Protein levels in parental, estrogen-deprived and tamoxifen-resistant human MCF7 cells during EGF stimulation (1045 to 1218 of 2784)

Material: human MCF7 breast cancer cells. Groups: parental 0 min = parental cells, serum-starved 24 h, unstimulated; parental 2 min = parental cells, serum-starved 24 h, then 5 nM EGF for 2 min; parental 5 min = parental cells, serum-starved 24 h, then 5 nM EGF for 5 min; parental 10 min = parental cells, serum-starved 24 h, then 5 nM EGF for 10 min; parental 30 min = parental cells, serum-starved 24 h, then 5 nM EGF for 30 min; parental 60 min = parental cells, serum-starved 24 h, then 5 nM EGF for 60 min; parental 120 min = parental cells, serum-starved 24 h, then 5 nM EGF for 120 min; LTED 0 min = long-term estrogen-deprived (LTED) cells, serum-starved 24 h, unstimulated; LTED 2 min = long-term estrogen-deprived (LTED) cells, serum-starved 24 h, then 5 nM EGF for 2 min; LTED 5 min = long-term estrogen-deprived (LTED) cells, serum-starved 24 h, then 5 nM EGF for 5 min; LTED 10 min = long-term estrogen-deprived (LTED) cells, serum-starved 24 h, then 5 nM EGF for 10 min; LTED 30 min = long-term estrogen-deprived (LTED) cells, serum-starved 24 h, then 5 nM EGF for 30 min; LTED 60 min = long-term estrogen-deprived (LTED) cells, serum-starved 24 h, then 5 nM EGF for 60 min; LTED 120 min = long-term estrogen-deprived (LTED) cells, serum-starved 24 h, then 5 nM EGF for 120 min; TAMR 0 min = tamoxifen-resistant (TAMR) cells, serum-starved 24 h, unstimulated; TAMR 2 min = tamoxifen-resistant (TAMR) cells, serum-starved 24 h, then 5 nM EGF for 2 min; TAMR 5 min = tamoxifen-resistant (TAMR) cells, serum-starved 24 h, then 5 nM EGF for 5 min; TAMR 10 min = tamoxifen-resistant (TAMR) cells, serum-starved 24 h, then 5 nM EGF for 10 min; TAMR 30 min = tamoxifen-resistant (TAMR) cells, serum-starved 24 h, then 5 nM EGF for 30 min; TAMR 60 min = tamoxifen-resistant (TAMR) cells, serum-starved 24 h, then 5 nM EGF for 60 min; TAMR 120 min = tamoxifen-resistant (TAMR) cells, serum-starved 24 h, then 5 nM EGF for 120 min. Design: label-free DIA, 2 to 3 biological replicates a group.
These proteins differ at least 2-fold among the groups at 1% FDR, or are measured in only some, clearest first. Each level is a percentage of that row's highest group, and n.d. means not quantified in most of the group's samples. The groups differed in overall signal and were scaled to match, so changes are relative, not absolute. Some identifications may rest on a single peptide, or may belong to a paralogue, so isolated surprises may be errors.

Gene	Name	parental 0 min	parental 2 min	parental 5 min	parental 10 min	parental 30 min	parental 60 min	parental 120 min	LTED 0 min	LTED 2 min	LTED 5 min	LTED 10 min	LTED 30 min	LTED 60 min	LTED 120 min	TAMR 0 min	TAMR 2 min	TAMR 5 min	TAMR 10 min	TAMR 30 min	TAMR 60 min	TAMR 120 min
PPFIBP1	Liprin-beta-1	93	96	93	98	90	95	92	83	100	95	93	88	88	86	49	42	44	35	38	n.d.	43
QNG1	Queuosine 5'-phosphate N-glycosylase/hydrolase	48	50	52	49	51	54	52	97	98	99	97	100	97	89	51	48	49	53	53	53	53
TMEM68	DGAT1/2-independent enzyme synthesizing storage lipids	90	89	98	83	86	93	100	n.d.	18	73	36	n.d.	50	43	94	93	65	92	91	98	88
CERS4	Ceramide synthase 4	29	40	34	31	31	20	37	46	84	91	100	86	67	93	25	25	24	30	19	28	24
VPS50	Syndetin	43	47	47	55	50	50	53	97	96	97	94	99	100	90	45	46	50	49	52	50	49
NEO1	Neogenin	44	45	43	43	41	44	43	85	99	96	100	90	88	87	71	43	39	59	61	52	62
CD276	CD276 antigen	73	83	79	74	81	77	86	98	100	97	91	93	82	91	45	51	48	48	46	48	47
CRBN	Protein cereblon	42	45	46	44	47	49	45	95	98	95	95	100	93	98	47	45	52	48	48	49	50
STOML2	Stomatin-like protein 2, mitochondrial	88	84	86	86	81	88	80	47	46	43	44	45	47	44	84	96	100	85	88	86	92
GATAD2B	Transcriptional repressor p66-beta	99	100	97	95	94	91	97	47	44	47	47	45	46	52	67	68	62	65	59	59	67
AGFG2	Arf-GAP domain and FG repeat-containing protein 2	42	44	37	39	38	38	37	61	61	62	60	63	58	57	100	79	96	93	92	86	100
HTRA2	Serine protease HTRA2, mitochondrial	96	93	96	100	93	96	99	47	50	48	45	48	44	47	82	82	94	79	86	81	76
ERMP1	Endoplasmic reticulum metallopeptidase 1	53	52	54	52	54	53	52	40	40	43	41	41	41	40	87	91	95	95	100	93	92
SDHAF2	Succinate dehydrogenase assembly factor 2, mitochondrial	51	42	44	47	43	46	41	49	48	47	42	47	42	41	87	96	100	87	92	83	92
RAB32	Ras-related protein Rab-32	41	43	39	44	43	42	41	92	74	97	91	100	93	90	40	46	32	39	39	42	42
TMEM11	Transmembrane protein 11, mitochondrial	60	58	56	58	55	55	59	44	44	41	43	44	45	40	100	98	89	93	93	94	91
FNBP1	Formin-binding protein 1	42	46	43	44	46	46	47	61	58	56	60	60	57	61	89	87	83	95	91	100	91
RMDN3	Regulator of microtubule dynamics protein 3	46	46	45	47	48	46	47	56	55	55	53	53	53	50	89	100	87	91	93	100	96
MGAT5	Alpha-1,6-mannosylglycoprotein 6-beta-N-acetylglucosaminyltransferase A	61	57	53	58	50	57	53	99	89	92	95	90	100	96	36	42	50	33	48	35	39
CDT1	DNA replication factor Cdt1	99	89	96	94	100	97	99	33	60	67	63	56	66	69	24	23	27	22	33	27	28
CTNND2	Catenin delta-2	46	48	48	49	48	46	46	100	85	91	91	89	89	96	45	47	56	45	43	41	44
TEPSIN	AP-4 complex accessory subunit Tepsin	73	70	70	66	69	70	71	84	100	92	94	92	93	86	54	33	48	34	47	33	40
CHEK1	Serine/threonine-protein kinase Chk1	67	64	65	67	65	70	69	83	97	91	99	87	99	100	49	40	34	47	44	44	42
MSTO1	Protein misato homolog 1	97	100	93	92	94	97	92	47	43	45	44	45	45	49	60	64	59	60	60	62	62
TCOF1	Treacle protein	77	71	72	72	72	70	68	49	49	49	49	48	48	50	95	100	96	95	86	89	93
CBR3	Carbonyl reductase [NADPH] 3	67	63	66	59	64	68	63	100	97	95	94	97	99	94	46	43	39	45	48	47	48
DNM1	Dynamin-1	39	40	41	38	43	43	41	46	45	44	47	46	46	46	94	88	93	96	100	98	89
GALNT3	Polypeptide N-acetylgalactosaminyltransferase 3	49	51	51	52	53	50	52	49	50	51	50	50	50	43	80	100	94	93	94	92	91
SPATS2L	SPATS2-like protein	54	55	52	50	48	54	51	89	95	100	96	96	93	99	31	29	34	32	30	33	30
PAF1	RNA polymerase II-associated factor 1 homolog	81	75	79	78	72	77	77	89	100	92	90	93	95	95	43	44	51	42	44	47	47
FNBP4	Formin-binding protein 4	76	71	76	72	76	72	78	50	50	51	53	48	53	50	97	96	99	96	96	97	100
C11orf52	Uncharacterized protein C11orf52	25	21	20	21	20	21	21	100	71	61	45	63	55	59	27	27	37	27	24	19	27
H1-0	Histone H1.0	56	53	51	47	53	54	52	99	100	81	88	84	81	84	34	37	38	34	30	36	33
PI4KA	Phosphatidylinositol 4-kinase alpha	94	92	95	94	95	100	98	78	78	79	79	79	80	77	41	44	58	42	44	40	46
RWDD2B	RWD domain-containing protein 2B	77	84	82	79	81	85	86	98	94	96	96	92	100	89	37	33	32	39	40	40	37
KCTD1	BTB/POZ domain-containing protein KCTD1	100	62	75	60	59	84	69	56	58	58	51	70	78	66	32	27	23	21	29	11	31
LUZP1	Leucine zipper protein 1	43	48	45	48	43	47	46	69	66	65	68	66	66	69	100	96	82	96	92	87	96
BAK1	Bcl-2 homologous antagonist/killer	42	38	30	31	26	37	21	61	53	46	47	57	57	50	81	91	100	69	71	72	75
IRF2	Interferon regulatory factor 2	96	91	99	93	97	100	97	28	27	33	28	31	36	39	84	73	94	66	98	68	81
GABPB1	GA-binding protein subunit beta-1	25	31	30	30	30	29	27	99	99	98	91	94	96	100	37	40	37	37	35	33	37
UPF3A	Regulator of nonsense transcripts 3A	80	100	92	90	85	85	99	20	48	42	44	30	40	51	47	47	58	54	51	44	45
GMNN	Geminin	48	50	45	49	51	52	48	90	100	83	89	88	95	95	49	30	23	38	37	37	30
TACC1	Transforming acidic coiled-coil-containing protein 1	36	36	33	39	36	35	35	63	67	63	65	60	62	66	96	89	100	88	96	86	95
XIAP	E3 ubiquitin-protein ligase XIAP	46	47	46	49	50	50	51	91	94	96	91	91	94	100	61	56	67	60	59	65	67
TTC27	Tetratricopeptide repeat protein 27	90	96	93	96	96	88	100	68	69	69	72	76	75	72	42	48	46	54	47	45	46
NECAP2	Adaptin ear-binding coat-associated protein 2	56	58	55	54	58	55	57	100	93	96	93	99	95	95	51	47	48	51	52	51	49
SCD5	Stearoyl-CoA desaturase 5	84	83	83	71	83	83	100	21	36	42	35	29	41	37	21	26	28	23	20	25	29
MAN1B1	Endoplasmic reticulum mannosyl-oligosaccharide 1,2-alpha-mannosidase	59	54	58	61	56	60	56	47	48	48	46	50	46	47	84	89	100	87	88	87	85
CUX2	Homeobox protein cut-like 2	86	91	96	100	85	94	80	50	44	34	32	38	39	37	79	78	80	85	92	78	80
SLC39A6	Zinc transporter ZIP6	45	45	50	49	46	45	50	95	95	95	98	100	99	97	30	30	38	34	31	40	32
DHPS	Deoxyhypusine synthase	86	79	83	84	82	90	78	91	93	93	97	97	91	100	48	45	47	46	48	43	53
ALDH1B1	Aldehyde dehydrogenase X, mitochondrial	73	73	72	75	74	75	77	48	45	46	47	44	47	49	91	100	99	88	93	93	93
C2CD2L	Phospholipid transfer protein C2CD2L	46	46	46	44	45	43	45	71	68	75	70	64	71	69	89	99	100	90	91	90	91
FTSJ1	tRNA (cytidine(32)/guanosine(34)-2'-O)-methyltransferase	87	89	87	86	91	85	90	93	87	100	92	87	93	91	33	48	52	46	49	39	43
CBR1	Carbonyl reductase [NADPH] 1	51	49	52	50	51	52	50	99	90	98	100	90	95	93	68	67	66	71	74	76	70
ODR4	Protein odr-4 homolog	89	96	93	100	100	94	97	49	47	46	48	51	47	47	70	79	75	68	67	63	70
PCBD1	Pterin-4-alpha-carbinolamine dehydratase	60	64	63	63	64	68	69	52	47	49	47	48	44	49	98	87	88	97	100	91	98
MRPS6	Small ribosomal subunit protein bS6m	57	59	61	63	62	55	58	47	44	44	47	45	43	47	97	96	89	92	100	93	98
GORASP1	Golgi reassembly-stacking protein 1	34	42	35	44	40	38	38	57	71	65	60	80	64	66	94	94	93	91	98	100	98
CHN1	N-chimaerin	30	19	n.d.	34	26	27	30	100	91	75	64	51	58	53	73	84	71	80	76	80	81
KIF22	Kinesin-like protein KIF22	36	36	37	39	39	41	43	89	86	93	95	87	94	100	68	61	41	62	58	59	57
PTGR2	Prostaglandin reductase 2	51	50	52	42	47	52	48	97	100	98	96	98	93	95	79	74	85	79	85	83	80
ARNT	Aryl hydrocarbon receptor nuclear translocator	93	92	90	89	93	100	90	44	46	46	47	48	47	46	67	68	66	65	66	67	72
TFF1	Trefoil factor 1	100	74	93	66	70	68	75	16	10	10	16	7	9	11	n.d.	n.d.	n.d.	n.d.	n.d.	n.d.	n.d.
PLEKHA5	Pleckstrin homology domain-containing family A member 5	63	63	66	57	67	66	66	93	100	94	95	89	95	93	52	42	50	49	47	43	51
DERA	Deoxyribose-phosphate aldolase	93	87	97	97	97	100	99	95	92	93	96	96	94	95	46	48	49	47	53	53	45
MRRF	Ribosome-recycling factor, mitochondrial	51	49	49	42	48	47	47	51	54	51	48	57	53	49	90	100	95	93	92	93	95
EVL	Ena/VASP-like protein	94	91	100	82	83	90	98	90	91	96	96	92	97	100	40	30	34	26	30	28	29
TIMM21	Mitochondrial import inner membrane translocase subunit Tim21	75	74	80	76	80	77	74	49	46	43	44	43	46	41	86	96	100	93	93	95	96
RRP15	RRP15-like protein	85	74	78	77	70	72	69	49	48	47	40	42	39	38	100	93	87	79	78	80	67
ALDH5A1	Succinate-semialdehyde dehydrogenase, mitochondrial	59	62	61	59	61	58	60	46	45	48	46	48	45	47	91	92	93	91	95	92	100
NQO2	Ribosyldihydronicotinamide dehydrogenase [quinone]	67	73	66	63	67	74	68	84	100	97	93	96	92	97	40	41	39	43	42	40	42
TMEM38B	Trimeric intracellular cation channel type B	57	45	57	47	49	56	56	44	48	42	47	49	45	39	85	97	93	100	87	96	84
DSP	Desmoplakin	97	97	100	93	100	100	96	89	93	90	91	89	86	89	47	45	53	49	48	47	50
SNX1	Sorting nexin-1	68	72	67	73	71	69	70	97	97	90	100	92	93	99	58	51	50	54	52	55	52
TRAM2	Translocating chain-associated membrane protein 2	n.d.	n.d.	n.d.	26	15	n.d.	16	16	20	17	21	24	16	29	69	60	100	75	65	60	64
SLC33A1	Acetyl-coenzyme A transporter 1	67	64	66	70	70	66	70	92	100	94	92	94	95	93	42	50	56	51	48	47	48
CERS6	Ceramide synthase 6	71	61	67	63	71	67	70	21	42	42	34	49	44	42	64	98	93	100	97	86	95
FECH	Ferrochelatase, mitochondrial	89	93	95	100	99	98	94	49	48	46	46	48	48	47	84	93	96	84	89	85	87
UCKL1	Uridine-cytidine kinase-like 1	72	78	77	85	76	77	81	98	100	97	96	93	95	95	46	46	60	47	48	46	49
MMUT	Methylmalonyl-CoA mutase, mitochondrial	46	44	43	42	45	50	45	71	65	66	69	69	69	72	83	85	100	75	83	82	79
ATXN10	Ataxin-10	90	99	93	93	96	100	97	75	75	78	77	76	78	72	46	49	49	53	54	51	52
SIKE1	Suppressor of IKBKE 1	88	92	91	88	89	91	94	92	92	100	88	90	90	92	44	50	59	45	42	46	51
SOS1	Son of sevenless homolog 1	89	94	97	100	93	97	94	71	68	76	71	67	67	71	47	35	49	56	46	38	50
TAX1BP3	Tax1-binding protein 3	73	73	76	80	79	80	78	44	38	41	42	41	42	38	100	90	78	93	98	96	92
CSK	Tyrosine-protein kinase CSK	78	81	82	79	82	83	82	96	100	96	97	100	99	97	53	49	52	55	56	55	56
BDH2	Dehydrogenase/reductase SDR family member 6	89	92	93	83	91	100	95	59	73	70	72	72	74	76	36	40	34	28	34	34	42
CNNM1	Metal transporter CNNM1	8	17	11	14	17	19	13	n.d.	n.d.	18	9	n.d.	n.d.	n.d.	60	72	76	93	100	75	75
ROCK1	Rho-associated protein kinase 1	56	60	58	60	57	59	57	100	95	93	94	92	93	96	53	49	52	50	52	51	51
LCP1	Plastin-2	25	36	28	35	29	29	34	25	29	28	28	29	23	24	76	75	93	80	81	100	73
UCK1	Uridine-cytidine kinase 1	44	49	51	39	42	47	44	71	70	71	74	68	68	75	94	89	87	88	98	100	94
CDK4	Cyclin-dependent kinase 4	89	96	94	91	95	98	100	86	87	93	90	94	85	95	30	30	38	35	34	33	36
UBAC2	Ubiquitin-associated domain-containing protein 2	47	43	44	38	40	48	47	63	69	68	66	66	73	68	92	100	86	89	94	91	84
TFRC	Transferrin receptor protein 1	78	74	81	82	82	77	82	48	47	45	45	49	50	51	97	100	99	97	94	99	92
DEGS2	Sphingolipid delta(4)-desaturase/C4-monooxygenase DES2	83	72	75	86	91	87	100	28	37	39	42	46	41	44	26	29	35	n.d.	30	28	24
MAP2K6	Dual specificity mitogen-activated protein kinase kinase 6	94	74	90	96	97	100	87	39	32	23	28	22	37	33	49	60	55	54	67	52	60
PRKCZ	Protein kinase C zeta type	41	58	48	60	57	56	49	79	79	99	94	100	89	83	35	31	29	41	32	43	41
ITGA10	Integrin alpha-10	35	28	33	41	39	26	37	n.d.	19	11	17	26	13	14	90	80	n.d.	83	100	n.d.	98
LONRF2	LON peptidase N-terminal domain and RING finger protein 2	97	86	89	77	87	92	100	27	30	34	29	40	22	39	n.d.	n.d.	n.d.	n.d.	n.d.	n.d.	n.d.
ELAPOR1	Endosome/lysosome-associated apoptosis and autophagy regulator 1	90	92	81	89	92	97	100	74	70	73	78	76	75	76	34	40	50	35	35	35	48
GNAI1	Guanine nucleotide-binding protein G(i) subunit alpha-1	98	96	92	97	91	100	94	n.d.	n.d.	n.d.	n.d.	n.d.	n.d.	n.d.	44	50	45	44	48	44	40
TELO2	Telomere length regulation protein TEL2 homolog	92	84	90	87	83	95	100	85	92	91	90	97	97	84	44	47	43	44	47	44	43
FKBP2	Peptidyl-prolyl cis-trans isomerase FKBP2	46	47	48	51	49	52	55	99	97	100	99	93	93	85	71	79	88	80	81	81	80
POGLUT1	Protein O-glucosyltransferase 1	51	50	51	49	49	46	50	75	78	77	79	79	78	76	84	95	100	89	95	93	89
HAUS1	HAUS augmin-like complex subunit 1	89	87	88	89	90	96	100	53	58	58	58	53	60	56	44	40	39	44	40	43	42
CLPTM1L	Lipid scramblase CLPTM1L	54	51	55	52	53	54	53	52	52	54	50	53	50	50	87	96	100	94	94	94	91
RABEPK	Rab9 effector protein with kelch motifs	65	74	69	71	70	68	68	51	52	53	54	47	51	50	97	84	99	100	94	93	92
ASDURF	ASNSD1 upstream open reading frame protein	100	93	89	90	90	85	87	60	48	39	41	38	42	45	42	36	38	35	39	34	34
SYNE1	Nesprin-1	93	92	97	98	100	96	98	39	40	41	48	39	42	46	47	51	51	48	50	48	51
SLC4A7	Sodium bicarbonate cotransporter 3	50	45	49	47	47	45	44	83	83	86	81	92	78	76	87	90	100	90	91	79	83
ANLN	Anillin	36	35	34	36	37	37	41	50	49	48	47	48	46	51	100	85	55	92	87	93	86
HOOK3	Protein Hook homolog 3	48	52	55	54	53	50	50	82	80	82	81	76	74	85	94	88	92	95	97	97	100
CARMIL2	Capping protein, Arp2/3 and myosin-I linker protein 2	n.d.	n.d.	n.d.	n.d.	n.d.	n.d.	n.d.	n.d.	n.d.	21	n.d.	26	26	30	66	56	62	100	97	100	95
GORAB	RAB6-interacting golgin	73	87	86	100	93	74	83	n.d.	n.d.	n.d.	37	43	38	17	n.d.	40	n.d.	n.d.	54	n.d.	46
EPB41L5	Band 4.1-like protein 5	38	41	42	43	40	35	44	67	53	53	56	47	53	52	85	100	97	77	77	78	73
DECR2	Peroxisomal 2,4-dienoyl-CoA reductase [(3E)-enoyl-CoA-producing]	93	100	90	87	85	93	93	51	48	49	49	47	46	48	51	53	55	54	49	51	51
PARP2	Poly [ADP-ribose] polymerase 2	53	61	68	70	77	95	100	60	59	63	72	77	79	98	33	43	46	40	45	53	56
GNA12	Guanine nucleotide-binding protein subunit alpha-12	53	61	59	56	61	58	54	80	100	91	97	95	94	100	45	36	57	37	40	42	38
DHX32	Putative pre-mRNA-splicing factor ATP-dependent RNA helicase DHX32	92	91	90	93	89	100	94	48	48	48	49	51	49	46	46	45	44	48	49	46	49
NFKB2	Nuclear factor NF-kappa-B p100 subunit	66	66	69	66	68	68	71	93	94	95	100	92	100	93	51	46	46	49	50	46	53
MICU2	Calcium uptake protein 2, mitochondrial	95	92	93	92	92	99	96	52	52	52	48	48	51	51	70	80	100	77	78	79	76
SULF2	Extracellular sulfatase Sulf-2	94	96	86	84	90	100	90	61	73	98	83	100	93	91	35	49	66	32	39	31	40
PCYT2	Ethanolamine-phosphate cytidylyltransferase	77	75	76	76	81	80	79	98	100	99	99	97	97	97	54	49	49	58	55	58	56
XBP1	X-box-binding protein 1	55	55	57	55	55	62	47	68	51	50	57	74	96	100	n.d.	n.d.	n.d.	19	18	50	18
PLBD2	Putative phospholipase B-like 2	92	90	90	100	93	89	87	51	50	48	51	49	53	49	64	77	78	65	74	71	70
MREG	Melanoregulin	94	96	90	85	93	94	93	100	96	91	90	95	93	95	44	42	48	44	48	45	41
WNK1	Serine/threonine-protein kinase WNK1	91	100	91	93	90	88	92	53	54	51	52	49	48	54	63	67	64	64	58	59	64
SHFL	Shiftless antiviral inhibitor of ribosomal frameshifting protein	47	69	65	52	60	62	48	n.d.	n.d.	100	4	59	n.d.	31	69	67	74	85	61	62	57
JOSD2	Josephin-2	73	79	78	79	77	65	66	56	95	100	92	98	94	85	27	27	30	33	32	33	30
MPDZ	Multiple PDZ domain protein	68	72	67	66	62	72	68	73	62	100	91	92	93	98	34	43	47	34	33	37	40
TJAP1	Tight junction-associated protein 1	38	37	40	47	37	40	40	93	100	96	99	94	93	96	69	74	65	69	66	71	64
ECSIT	Evolutionarily conserved signaling intermediate in Toll pathway, mitochondrial	100	94	95	99	94	91	97	44	41	42	49	38	48	49	84	94	85	82	86	88	80
TTC39C	Tetratricopeptide repeat protein 39C	83	88	89	88	100	91	97	87	77	79	84	85	82	83	41	39	43	44	40	49	41
LMAN2L	VIP36-like protein	90	83	93	96	92	90	96	50	51	54	50	52	51	49	91	97	100	94	96	95	87
GSTM3	Glutathione S-transferase Mu 3	57	59	65	62	64	69	66	36	41	37	37	38	38	28	87	88	89	100	97	97	98
PRAG1	Inactive tyrosine-protein kinase PRAG1	42	35	29	33	39	29	38	56	86	84	86	74	86	100	22	30	28	21	22	19	24
MDC1	Mediator of DNA damage checkpoint protein 1	55	52	51	53	51	51	50	48	47	50	50	46	49	52	96	100	90	93	87	89	90
ZNF580	Zinc finger protein 580	42	37	42	38	40	36	46	56	94	84	100	73	99	100	27	33	26	28	21	29	29
B3GALNT1	UDP-GalNAc:beta-1,3-N-acetylgalactosaminyltransferase 1	46	45	53	39	43	55	53	99	70	72	73	100	95	86	18	27	25	n.d.	n.d.	n.d.	n.d.
MZT2A	Mitotic-spindle organizing protein 2A	93	96	79	86	90	99	100	29	19	60	52	48	53	64	42	43	43	38	52	41	48
YBX2	Y-box-binding protein 2	100	95	94	97	93	94	89	37	37	41	40	39	43	46	55	57	53	56	53	56	50
SIVA1	Apoptosis regulatory protein Siva	28	28	28	29	25	20	n.d.	60	46	94	84	100	81	84	44	47	46	40	34	44	39
STXBP1	Syntaxin-binding protein 1	47	49	50	49	50	48	49	70	72	73	72	69	71	71	92	84	86	96	98	100	96
DDX18	ATP-dependent RNA helicase DDX18	68	62	64	66	59	60	60	51	50	47	48	49	49	46	100	99	87	86	85	83	78
STK26	Serine/threonine-protein kinase 26	51	51	51	48	49	51	50	61	67	55	58	62	59	58	100	88	99	100	96	97	99
PPP1R18	Phostensin	47	48	45	37	42	43	43	86	77	86	80	85	84	86	100	88	79	85	76	72	83
STK39	STE20/SPS1-related proline-alanine-rich protein kinase	48	52	50	50	52	52	53	58	62	60	58	62	56	60	90	88	86	100	94	92	96
PODXL	Podocalyxin	36	35	32	33	32	35	35	83	100	83	90	91	83	76	34	40	45	36	32	34	43
ELOVL6	Very long chain fatty acid elongase 6	35	n.d.	27	44	44	42	n.d.	92	62	93	88	100	89	93	n.d.	7	n.d.	n.d.	n.d.	n.d.	n.d.
MTUS1	Microtubule-associated tumor suppressor 1	15	21	12	19	13	n.d.	n.d.	29	n.d.	9	n.d.	n.d.	10	15	95	99	86	87	93	69	100
SGPP1	Sphingosine-1-phosphate phosphatase 1	48	55	54	50	53	45	55	35	42	40	41	41	41	38	91	100	77	91	86	78	98
THYN1	Thymocyte nuclear protein 1	76	78	77	80	79	84	78	95	90	95	92	87	88	100	50	45	47	47	46	46	47
EXOG	Nuclease EXOG, mitochondrial	41	47	41	45	49	35	44	64	89	99	94	100	89	94	75	71	62	68	77	65	66
ZNF770	Zinc finger protein 770	93	84	79	84	82	84	92	41	78	86	72	85	100	80	n.d.	10	36	21	33	17	25
AKT1	RAC-alpha serine/threonine-protein kinase	40	41	44	40	41	42	45	84	96	98	91	100	92	83	57	51	54	60	58	56	58
GNAI2	Guanine nucleotide-binding protein G(i) subunit alpha-2	66	62	70	68	67	66	69	87	100	88	93	98	93	75	41	37	39	38	39	40	36
BDH1	D-beta-hydroxybutyrate dehydrogenase, mitochondrial	51	50	51	53	52	52	51	62	57	55	60	57	55	55	86	97	100	93	96	92	93
MAN2C1	Alpha-mannosidase 2C1	73	69	69	72	76	74	69	99	91	88	90	97	100	92	32	34	39	34	37	39	40
RBPJ	Recombining binding protein suppressor of hairless	48	54	47	50	52	52	49	96	99	93	100	94	98	93	53	56	51	56	54	61	57
IRF2BP2	Interferon regulatory factor 2-binding protein 2	56	54	56	55	51	55	55	100	90	94	93	97	94	99	46	44	51	43	44	41	48
ZFYVE1	Zinc finger FYVE domain-containing protein 1	67	79	75	73	76	78	77	100	94	93	98	99	94	95	37	37	53	39	35	40	39
IFT22	Intraflagellar transport protein 22 homolog	78	71	74	78	77	82	69	58	77	87	79	100	86	87	33	35	33	33	34	37	33
TXNL4B	Thioredoxin-like protein 4B	86	90	82	93	88	85	92	100	89	94	94	89	85	87	33	41	41	42	45	49	48
TRMT9B	Probable tRNA methyltransferase 9B	82	77	72	76	100	77	86	n.d.	n.d.	27	24	12	28	22	n.d.	12	n.d.	15	20	n.d.	12
ZNF595	Zinc finger protein 595	35	28	31	26	25	27	27	90	100	78	68	70	65	61	38	41	40	39	41	48	42
SEMA4B	Semaphorin-4B	89	93	89	82	98	85	94	100	90	85	87	85	87	77	42	38	44	43	47	48	41
RAD23B	UV excision repair protein RAD23 homolog B	68	74	67	62	64	69	66	53	53	51	51	51	50	49	98	97	95	100	96	97	97
PTDSS2	Phosphatidylserine synthase 2	44	45	44	42	45	44	44	50	52	49	42	44	43	38	86	100	89	99	94	93	91
MYH14	Myosin-14	99	100	100	98	97	98	95	50	52	50	50	49	50	49	49	50	49	49	49	51	49
OXA1L	Mitochondrial inner membrane protein OXA1L	79	79	76	77	77	77	77	43	47	48	47	46	47	47	88	100	88	88	84	76	87
LRPAP1	Alpha-2-macroglobulin receptor-associated protein	54	56	52	50	51	52	54	100	97	99	96	95	92	94	84	88	88	80	78	82	81
RNASEH1	Ribonuclease H1	94	98	98	100	97	87	90	57	47	47	41	45	44	40	72	72	80	72	67	69	70
NUMBL	Numb-like protein	89	93	88	88	91	100	89	53	42	44	43	43	48	40	43	40	39	41	46	43	42
BLVRB	Flavin reductase (NADPH)	58	63	66	63	67	65	68	48	44	46	46	43	46	45	85	84	83	94	95	98	100